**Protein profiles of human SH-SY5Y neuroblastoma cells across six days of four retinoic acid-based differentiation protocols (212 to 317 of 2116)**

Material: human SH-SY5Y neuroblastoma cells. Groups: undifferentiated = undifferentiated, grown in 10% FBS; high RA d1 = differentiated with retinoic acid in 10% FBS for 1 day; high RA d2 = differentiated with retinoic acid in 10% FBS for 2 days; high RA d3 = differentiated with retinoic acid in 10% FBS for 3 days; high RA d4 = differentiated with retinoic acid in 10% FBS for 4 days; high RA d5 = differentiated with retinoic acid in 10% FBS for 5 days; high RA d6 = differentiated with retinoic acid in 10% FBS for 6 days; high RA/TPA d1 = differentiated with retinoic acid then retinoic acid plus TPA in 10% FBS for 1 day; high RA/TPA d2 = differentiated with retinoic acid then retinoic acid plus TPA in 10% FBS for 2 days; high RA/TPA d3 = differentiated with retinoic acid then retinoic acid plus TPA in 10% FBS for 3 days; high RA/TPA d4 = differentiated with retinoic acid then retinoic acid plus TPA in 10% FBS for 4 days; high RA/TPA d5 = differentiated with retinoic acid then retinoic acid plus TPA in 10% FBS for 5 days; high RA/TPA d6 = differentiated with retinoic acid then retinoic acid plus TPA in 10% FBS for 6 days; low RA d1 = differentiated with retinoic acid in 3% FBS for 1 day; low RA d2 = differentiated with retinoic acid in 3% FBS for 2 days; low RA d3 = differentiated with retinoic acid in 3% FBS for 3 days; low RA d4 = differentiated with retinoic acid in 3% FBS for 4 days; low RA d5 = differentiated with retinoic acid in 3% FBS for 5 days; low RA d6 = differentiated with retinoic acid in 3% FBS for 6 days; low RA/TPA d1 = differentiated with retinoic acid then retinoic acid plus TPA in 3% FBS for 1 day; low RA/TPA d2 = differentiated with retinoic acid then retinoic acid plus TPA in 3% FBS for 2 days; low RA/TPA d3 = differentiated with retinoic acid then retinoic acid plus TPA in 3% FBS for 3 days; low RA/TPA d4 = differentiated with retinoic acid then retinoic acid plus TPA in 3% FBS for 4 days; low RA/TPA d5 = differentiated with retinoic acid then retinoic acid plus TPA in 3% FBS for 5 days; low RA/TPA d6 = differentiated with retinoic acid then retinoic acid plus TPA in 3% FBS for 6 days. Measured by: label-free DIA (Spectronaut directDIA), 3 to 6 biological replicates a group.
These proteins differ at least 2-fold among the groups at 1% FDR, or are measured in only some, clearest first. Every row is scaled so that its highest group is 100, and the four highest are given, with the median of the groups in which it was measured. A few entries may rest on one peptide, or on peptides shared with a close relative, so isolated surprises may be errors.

| Gene | Accession | Description | Levels |
| --- | --- | --- | --- |
| PLAT | P00750 | Tissue-type plasminogen activator | low RA/TPA d4 (100), low RA/TPA d5 (83), low RA d6 (74), low RA/TPA d6 (72), median of 25 (39) |
| GPC2 | Q8N158 | Glypican-2 | high RA/TPA d3 (100), low RA d3 (94), high RA/TPA d2 (91), high RA d3 (90), median of 25 (53) |
| MAOB | P27338 | Amine oxidase [flavin-containing] B | low RA/TPA d6 (100), low RA/TPA d5 (97), high RA/TPA d6 (73), low RA/TPA d3 (71), median of 25 (52) |
| IDI1 | Q13907 | Isopentenyl-diphosphate Delta-isomerase 1 | low RA/TPA d3 (100), low RA/TPA d2 (100), low RA d3 (88), low RA d4 (84), median of 25 (66) |
| FOXC1 | Q12948 | Forkhead box protein C1 | low RA d4 (100), low RA/TPA d2 (79), high RA d1 (77), high RA/TPA d1 (73), median of 24 (52) |
| ADAMTS4 | O75173 | A disintegrin and metalloproteinase with thrombospondin motifs 4 | high RA/TPA d5 (100), high RA/TPA d6 (94), low RA/TPA d5 (77), high RA d6 (56), median of 21 (28) |
| UBTF | P17480 | Nucleolar transcription factor 1 | undifferentiated (100), low RA/TPA d1 (79), low RA d1 (73), high RA d1 (70), median of 25 (51) |
| DUSP23 | Q9BVJ7 | Dual specificity protein phosphatase 23 | low RA/TPA d6 (100), low RA/TPA d5 (92), high RA/TPA d5 (85), high RA/TPA d6 (80), median of 25 (44) |
| NEBL | O76041 | Nebulette | low RA d5 (100), low RA d6 (93), low RA d4 (87), low RA/TPA d3 (78), median of 25 (53) |
| DDR2 | Q16832 | Discoidin domain-containing receptor 2 | high RA d3 (100), high RA/TPA d2 (100), low RA d1 (91), high RA d2 (86), median of 25 (71) |
| SEMA3C | Q99985 | Semaphorin-3C | high RA/TPA d6 (100), high RA d6 (85), high RA/TPA d5 (80), low RA/TPA d6 (63), median of 25 (37) |
| ASMTL | O95671 | Probable bifunctional dTTP/UTP pyrophosphatase/methyltransferase protein | low RA/TPA d6 (100), high RA/TPA d6 (87), low RA/TPA d3 (77), low RA/TPA d5 (76), median of 25 (55) |
| TLE3 | H0YKT5 | Transducin-like enhancer protein 3 | low RA/TPA d3 (100), low RA/TPA d2 (92), high RA/TPA d3 (87), low RA d4 (86), median of 25 (67) |
| NDUFA4 | O00483 | Cytochrome c oxidase subunit NDUFA4 | high RA d6 (100), low RA d6 (90), high RA d4 (86), low RA d2 (84), median of 25 (69) |
| RIPOR1 | Q6ZS17 | Rho family-interacting cell polarization regulator 1 | low RA/TPA d4 (100), high RA/TPA d5 (98), high RA/TPA d4 (91), high RA/TPA d6 (90), median of 25 (43) |
| PTPRS | Q13332 | Receptor-type tyrosine-protein phosphatase S | high RA/TPA d2 (100), low RA d1 (94), high RA/TPA d1 (91), low RA/TPA d1 (87), median of 25 (72) |
| QDPR | P09417 | Dihydropteridine reductase | low RA/TPA d6 (100), low RA/TPA d5 (92), high RA/TPA d6 (89), high RA/TPA d5 (83), median of 25 (57) |
| ALDOC | P09972 | Fructose-bisphosphate aldolase C | low RA d2 (100), low RA d3 (98), low RA/TPA d3 (95), low RA/TPA d2 (92), median of 25 (63) |
| HEXA | P06865 | Beta-hexosaminidase subunit alpha | high RA/TPA d6 (100), low RA/TPA d6 (90), high RA d6 (87), high RA/TPA d5 (79), median of 25 (56) |
| TPM2 | A7XZE4 | Beta tropomyosin isoform | high RA d1 (100), high RA/TPA d3 (89), high RA d2 (89), high RA/TPA d1 (86), median of 25 (52) |
| PNMA2 | Q9UL42 | Paraneoplastic antigen Ma2 | undifferentiated (100), high RA/TPA d1 (99), high RA d1 (96), low RA/TPA d1 (93), median of 25 (68) |
| CCND1 | P24385 | G1/S-specific cyclin-D1 | low RA d4 (100), low RA/TPA d4 (98), low RA d5 (84), low RA/TPA d1 (83), median of 25 (61) |
| NFASC | O94856 | Neurofascin | high RA/TPA d6 (100), high RA/TPA d5 (83), low RA/TPA d5 (71), low RA/TPA d6 (70), median of 25 (35) |
| THSD7A | Q9UPZ6 | Thrombospondin type-1 domain-containing protein 7A | high RA/TPA d6 (100), low RA/TPA d6 (76), high RA/TPA d5 (73), high RA d6 (73), median of 25 (46) |
| CORO7-PAM16 | A0A0A6YYL4 | Coronin | high RA/TPA d6 (100), low RA/TPA d6 (86), high RA/TPA d5 (82), low RA/TPA d5 (72), median of 25 (48) |
| MYADM | Q96S97 | Myeloid-associated differentiation marker | low RA d3 (100), high RA d3 (78), low RA d5 (52), high RA/TPA d3 (48), median of 25 (35) |
| CACNA2D2 | Q9NY47 | Voltage-dependent calcium channel subunit alpha-2/delta-2 | low RA d6 (100), high RA d6 (99), low RA d5 (86), high RA d3 (68), median of 25 (46) |
| CNTN1 | Q12860 | Contactin-1 | high RA d3 (100), high RA d6 (72), low RA d3 (72), low RA d1 (67), median of 25 (53) |
| ASAP2 | O43150 | Arf-GAP with SH3 domain, ANK repeat and PH domain-containing protein 2 | low RA d6 (100), low RA d5 (81), low RA d4 (73), low RA/TPA d5 (73), median of 25 (55) |
| CALCB | P10092 | Calcitonin gene-related peptide 2 | high RA/TPA d3 (100), high RA d6 (96), high RA/TPA d2 (93), high RA d2 (91), median of 25 (51) |
| DDX18 | Q9NVP1 | ATP-dependent RNA helicase DDX18 | undifferentiated (100), low RA d1 (76), high RA d1 (74), high RA/TPA d1 (67), median of 25 (49) |
| ELAPOR2 | A8MWY0 | Endosome/lysosome-associated apoptosis and autophagy regulator family member 2 | high RA d6 (100), high RA/TPA d6 (99), low RA d6 (82), high RA d3 (81), median of 25 (60) |
| MPV17 | P39210 | Mitochondrial inner membrane protein Mpv17 | high RA d3 (100), low RA d1 (73), high RA/TPA d2 (73), low RA d2 (70), median of 25 (52) |
| DNAJC3 | Q13217 | DnaJ homolog subfamily C member 3 | high RA/TPA d6 (100), high RA/TPA d5 (94), low RA/TPA d5 (89), low RA/TPA d6 (80), median of 25 (54) |
| SLC29A1 | Q99808 | Equilibrative nucleoside transporter 1 | high RA d1 (100), high RA/TPA d1 (76), undifferentiated (73), low RA/TPA d1 (68), median of 25 (44) |
| RSL1D1 | O76021 | Ribosomal L1 domain-containing protein 1 | undifferentiated (100), low RA/TPA d1 (79), low RA d1 (75), high RA d1 (75), median of 25 (49) |
| IDUA | P35475 | Alpha-L-iduronidase | low RA/TPA d6 (100), high RA/TPA d6 (93), high RA d6 (86), high RA/TPA d5 (85), median of 25 (49) |
| GRB2 | P62993 | Growth factor receptor-bound protein 2 | undifferentiated (100), low RA/TPA d6 (88), low RA/TPA d5 (86), high RA/TPA d5 (85), median of 25 (58) |
| SPOUT1 | Q5T280 | 28S rRNA (uridine-N(3))-methyltransferase | high RA/TPA d6 (100), low RA/TPA d5 (91), low RA/TPA d6 (85), high RA/TPA d5 (77), median of 25 (37) |
| USP11 | P51784 | Ubiquitin carboxyl-terminal hydrolase 11 | high RA/TPA d4 (100), low RA/TPA d4 (91), low RA d4 (68), undifferentiated (67), median of 25 (57) |
| MYO6 | A0A0A0MRM8 | Unconventional myosin-VI | high RA/TPA d6 (100), high RA/TPA d4 (73), high RA/TPA d5 (73), low RA/TPA d6 (71), median of 25 (40) |
| FAM169A | Q9Y6X4 | Soluble lamin-associated protein of 75 kDa | high RA/TPA d6 (100), high RA/TPA d5 (89), high RA d5 (83), high RA d6 (77), median of 25 (61) |
| RAD18 | Q9NS91 | E3 ubiquitin-protein ligase RAD18 | undifferentiated (100), high RA d1 (90), high RA/TPA d1 (84), low RA/TPA d1 (68), median of 25 (57) |
| ACAT2 | Q9BWD1 | Acetyl-CoA acetyltransferase, cytosolic | low RA/TPA d2 (100), low RA/TPA d3 (92), low RA d5 (92), low RA/TPA d1 (90), median of 25 (72) |
| CNP | P09543 | 2',3'-cyclic-nucleotide 3'-phosphodiesterase | low RA d6 (100), high RA d6 (94), high RA d3 (85), low RA d5 (85), median of 25 (57) |
| NCAPH | Q15003 | Condensin complex subunit 2 | high RA d1 (100), undifferentiated (98), high RA/TPA d1 (93), low RA d1 (87), median of 25 (65) |
| GNG2 | P59768 | Guanine nucleotide-binding protein G(I)/G(S)/G(O) subunit gamma-2 | high RA d3 (100), low RA d6 (97), high RA d6 (97), low RA d5 (83), median of 25 (48) |
| DHRS3 | O75911 | Short-chain dehydrogenase/reductase 3 | low RA d6 (100), high RA d6 (75), low RA d5 (64), high RA d3 (52), median of 24 (26) |
| GNG4 | P50150 | Guanine nucleotide-binding protein G(I)/G(S)/G(O) subunit gamma-4 | high RA d1 (100), high RA d3 (96), low RA d1 (87), undifferentiated (60), median of 25 (35) |
| CNTFR | P26992 | Ciliary neurotrophic factor receptor subunit alpha | high RA d3 (100), high RA d6 (91), low RA d5 (75), low RA d6 (69), median of 25 (43) |
| VAT1L | Q9HCJ6 | Synaptic vesicle membrane protein VAT-1 homolog-like | high RA/TPA d5 (100), high RA/TPA d6 (97), low RA/TPA d6 (88), low RA/TPA d4 (86), median of 25 (46) |
| PLA2G15 | Q8NCC3 | Lysosomal phospholipase A and acyltransferase | high RA/TPA d6 (100), high RA d6 (91), low RA d6 (86), low RA/TPA d6 (85), median of 25 (62) |
| PLEKHA6 | Q9Y2H5 | Pleckstrin homology domain-containing family A member 6 | low RA d2 (100), high RA d3 (94), high RA d4 (93), low RA d6 (92), median of 25 (83) |
| PTPRN | Q16849 | Receptor-type tyrosine-protein phosphatase-like N | low RA/TPA d4 (100), high RA/TPA d5 (85), low RA/TPA d6 (77), low RA/TPA d5 (73), median of 23 (39) |
| F13A1 | P00488 | Coagulation factor XIII A chain | high RA d6 (100), high RA d5 (80), high RA d4 (49), high RA d2 (19), median of 23 (13) |
| HLA-A | P04439 | HLA class I histocompatibility antigen, A alpha chain | high RA/TPA d6 (100), high RA d6 (64), high RA/TPA d5 (54), low RA/TPA d6 (51), median of 25 (30) |
| SCARF2 | Q96GP6 | Scavenger receptor class F member 2 | high RA/TPA d6 (100), high RA d6 (65), low RA/TPA d6 (63), high RA/TPA d5 (50), median of 25 (37) |
| NR2F1 | P10589 | COUP transcription factor 1 | high RA d6 (100), low RA d6 (94), high RA d5 (94), high RA/TPA d3 (74), median of 25 (45) |
| GATA3 | P23771 | Trans-acting T-cell-specific transcription factor GATA-3 | undifferentiated (100), high RA d4 (43), high RA/TPA d6 (40), high RA/TPA d4 (38), median of 25 (23) |
| CLIP2 | Q9UDT6 | CAP-Gly domain-containing linker protein 2 | high RA/TPA d6 (100), low RA/TPA d6 (91), high RA/TPA d5 (90), low RA/TPA d5 (90), median of 25 (76) |
| ITPK1 | Q13572 | Inositol-tetrakisphosphate 1-kinase | low RA/TPA d2 (100), low RA d6 (99), low RA d5 (97), high RA/TPA d1 (94), median of 25 (80) |
| DPM3 | Q9P2X0 | Dolichol-phosphate mannosyltransferase subunit 3 | low RA d1 (100), high RA d3 (89), low RA/TPA d1 (85), low RA d2 (80), median of 25 (68) |
| PTK7 | Q13308 | Inactive tyrosine-protein kinase 7 | high RA d6 (100), high RA d3 (98), high RA/TPA d2 (94), high RA/TPA d3 (90), median of 25 (77) |
| MAT2A | P31153 | S-adenosylmethionine synthase isoform type-2 | undifferentiated (100), high RA d1 (85), high RA/TPA d1 (83), high RA/TPA d4 (79), median of 25 (59) |
| MCFD2 | Q8NI22 | Multiple coagulation factor deficiency protein 2 | high RA/TPA d6 (100), high RA/TPA d5 (85), low RA d6 (76), low RA/TPA d5 (68), median of 25 (52) |
| BRAT1 | Q6PJG6 | Integrator complex assembly factor BRAT1 | undifferentiated (100), high RA/TPA d1 (84), high RA d1 (76), low RA d1 (66), median of 25 (49) |
| HAND2 | P61296 | Heart- and neural crest derivatives-expressed protein 2 | high RA/TPA d6 (100), high RA/TPA d5 (87), high RA d5 (80), low RA/TPA d6 (78), median of 25 (50) |
| CD99 | P14209 | CD99 antigen | high RA d6 (100), high RA/TPA d6 (84), high RA d3 (82), high RA/TPA d5 (76), median of 25 (61) |
| UQCRQ | O14949 | Cytochrome b-c1 complex subunit 8 | low RA d6 (100), high RA d6 (99), low RA d3 (93), low RA d2 (83), median of 25 (65) |
| UBL5 | Q9BZL1 | Ubiquitin-like protein 5 | low RA/TPA d4 (100), high RA d4 (97), undifferentiated (95), high RA/TPA d4 (91), median of 25 (76) |
| CRAT | P43155 | Carnitine O-acetyltransferase | high RA/TPA d6 (100), high RA d6 (93), low RA/TPA d6 (74), high RA d4 (72), median of 25 (56) |
| ATAD2 | Q6PL18 | ATPase family AAA domain-containing protein 2 | high RA d1 (100), low RA d6 (79), high RA/TPA d1 (78), high RA d6 (76), median of 25 (55) |
| RPF2 | Q9H7B2 | Ribosome production factor 2 homolog | undifferentiated (100), low RA/TPA d1 (99), high RA/TPA d1 (85), high RA d1 (69), median of 25 (35) |
| CEND1 | Q8N111 | Cell cycle exit and neuronal differentiation protein 1 | high RA d3 (100), high RA d6 (94), low RA d6 (63), high RA/TPA d6 (59), median of 25 (43) |
| DLK1 | P80370 | Protein delta homolog 1 | high RA/TPA d6 (100), low RA d6 (88), low RA/TPA d6 (86), low RA d2 (82), median of 25 (38) |
| IGLON5 | A6NGN9 | IgLON family member 5 | high RA d6 (100), low RA d6 (76), low RA d5 (74), high RA d3 (72), median of 25 (51) |
| HSPA1A/HSPA1B | P0DMV8 | Heat shock 70 kDa protein 1A | high RA/TPA d4 (100), high RA d4 (93), low RA/TPA d4 (84), low RA d4 (82), median of 25 (60) |
| TRAV12-3 | A0A0B4J271 | T cell receptor alpha variable 12-3 | low RA d6 (100), low RA d2 (81), high RA d6 (72), high RA/TPA d5 (71), median of 25 (53) |
| HIRIP3 | Q9BW71 | HIRA-interacting protein 3 | undifferentiated (100), high RA/TPA d1 (88), high RA d1 (84), low RA/TPA d1 (78), median of 25 (59) |
| RRP15 | Q9Y3B9 | RRP15-like protein | undifferentiated (100), high RA d1 (91), low RA d1 (88), high RA/TPA d1 (81), median of 25 (60) |
| MCAM | P43121 | Cell surface glycoprotein MUC18 | high RA d6 (100), low RA d6 (72), low RA/TPA d6 (71), high RA/TPA d6 (66), median of 25 (44) |
| AAMP | Q13685 | Angio-associated migratory cell protein | high RA/TPA d1 (100), undifferentiated (99), high RA d1 (96), low RA d4 (92), median of 25 (72) |
| TPBG | Q13641 | Trophoblast glycoprotein | high RA/TPA d6 (100), high RA d6 (51), low RA/TPA d6 (50), high RA/TPA d5 (50), median of 25 (29) |
| FDXR | P22570 | NADPH:adrenodoxin oxidoreductase, mitochondrial | high RA d6 (100), high RA/TPA d6 (99), high RA d4 (76), high RA d5 (74), median of 25 (47) |
| RFLNB | Q8N5W9 | Refilin-B | high RA d6 (100), high RA/TPA d3 (99), high RA d5 (89), high RA d3 (79), median of 25 (44) |
| GOLM1 | Q8NBJ4 | Golgi membrane protein 1 | high RA d6 (100), high RA/TPA d5 (91), low RA d6 (84), high RA d5 (76), median of 25 (58) |
| NME3 | Q13232 | Nucleoside diphosphate kinase 3 | high RA d6 (100), high RA/TPA d6 (90), low RA/TPA d6 (83), low RA d6 (79), median of 25 (61) |
| CNTNAP1 | P78357 | Contactin-associated protein 1 | high RA d6 (100), high RA/TPA d6 (92), low RA d6 (65), low RA/TPA d6 (61), median of 25 (37) |
| EIF4A1 | P60842 | Eukaryotic initiation factor 4A-I | undifferentiated (100), high RA/TPA d1 (90), high RA/TPA d4 (83), low RA/TPA d4 (82), median of 25 (64) |
| SERPINE1 | P05121 | Plasminogen activator inhibitor 1 | high RA/TPA d1 (100), low RA/TPA d1 (92), high RA d5 (86), high RA d1 (79), median of 25 (39) |
| MVD | P53602 | Diphosphomevalonate decarboxylase | low RA/TPA d3 (100), low RA/TPA d6 (97), low RA/TPA d2 (93), low RA/TPA d4 (91), median of 25 (64) |
| RRBP1 | Q9P2E9 | Ribosome-binding protein 1 | high RA/TPA d5 (100), high RA d6 (97), high RA/TPA d6 (92), high RA d5 (73), median of 25 (58) |
| GLUL | P15104 | Glutamine synthetase | high RA/TPA d6 (100), low RA/TPA d6 (82), low RA/TPA d5 (67), high RA/TPA d3 (65), median of 25 (37) |
| RRP1B | Q14684 | Ribosomal RNA processing protein 1 homolog B | undifferentiated (100), low RA/TPA d1 (80), low RA d1 (79), high RA d1 (79), median of 25 (55) |
| SPOCK1 | Q08629 | Testican-1 | low RA d6 (100), low RA d5 (73), low RA/TPA d5 (56), low RA/TPA d6 (53), median of 19 (28) |
| MAP1LC3A | Q9H492 | Microtubule-associated protein 1 light chain 3 alpha | low RA/TPA d6 (100), low RA/TPA d3 (90), low RA d3 (88), high RA/TPA d6 (88), median of 25 (64) |
| CAPRIN1 | Q14444 | Caprin-1 | undifferentiated (100), high RA d1 (88), high RA/TPA d1 (83), high RA/TPA d4 (75), median of 25 (63) |
| ATP1B3 | P54709 | Sodium/potassium-transporting ATPase subunit beta-3 | low RA d1 (100), high RA/TPA d1 (100), high RA d3 (96), high RA/TPA d2 (96), median of 25 (65) |
| GAREM1 | Q9H706 | GRB2-associated and regulator of MAPK protein 1 | high RA/TPA d6 (100), high RA/TPA d5 (100), high RA/TPA d4 (76), low RA/TPA d5 (56), median of 25 (39) |
| PSME3 | P61289 | Proteasome activator complex subunit 3 | undifferentiated (100), high RA/TPA d1 (88), low RA/TPA d1 (75), high RA d1 (72), median of 25 (56) |
| CHST14 | Q8NCH0 | Carbohydrate sulfotransferase 14 | high RA d6 (100), low RA d6 (99), low RA d5 (75), high RA d5 (74), median of 25 (50) |
| PRXL2A | Q9BRX8 | Peroxiredoxin-like 2A | high RA/TPA d6 (100), low RA/TPA d6 (98), low RA/TPA d5 (87), high RA/TPA d5 (81), median of 25 (67) |
| CACNA2D1 | P54289 | Voltage-dependent calcium channel subunit alpha-2/delta-1 | low RA/TPA d6 (100), high RA/TPA d6 (94), low RA/TPA d5 (85), high RA d6 (62), median of 25 (38) |
| DDX21 | Q9NR30 | Nucleolar RNA helicase 2 | undifferentiated (100), low RA d1 (65), low RA/TPA d1 (62), high RA d1 (58), median of 25 (42) |
| FHL2 | Q14192 | Four and a half LIM domains protein 2 | high RA/TPA d4 (100), low RA/TPA d4 (86), high RA/TPA d1 (64), undifferentiated (56), median of 25 (39) |
| TACC3 | Q9Y6A5 | Transforming acidic coiled-coil-containing protein 3 | high RA d1 (100), high RA/TPA d1 (86), low RA d4 (82), high RA/TPA d5 (80), median of 25 (62) |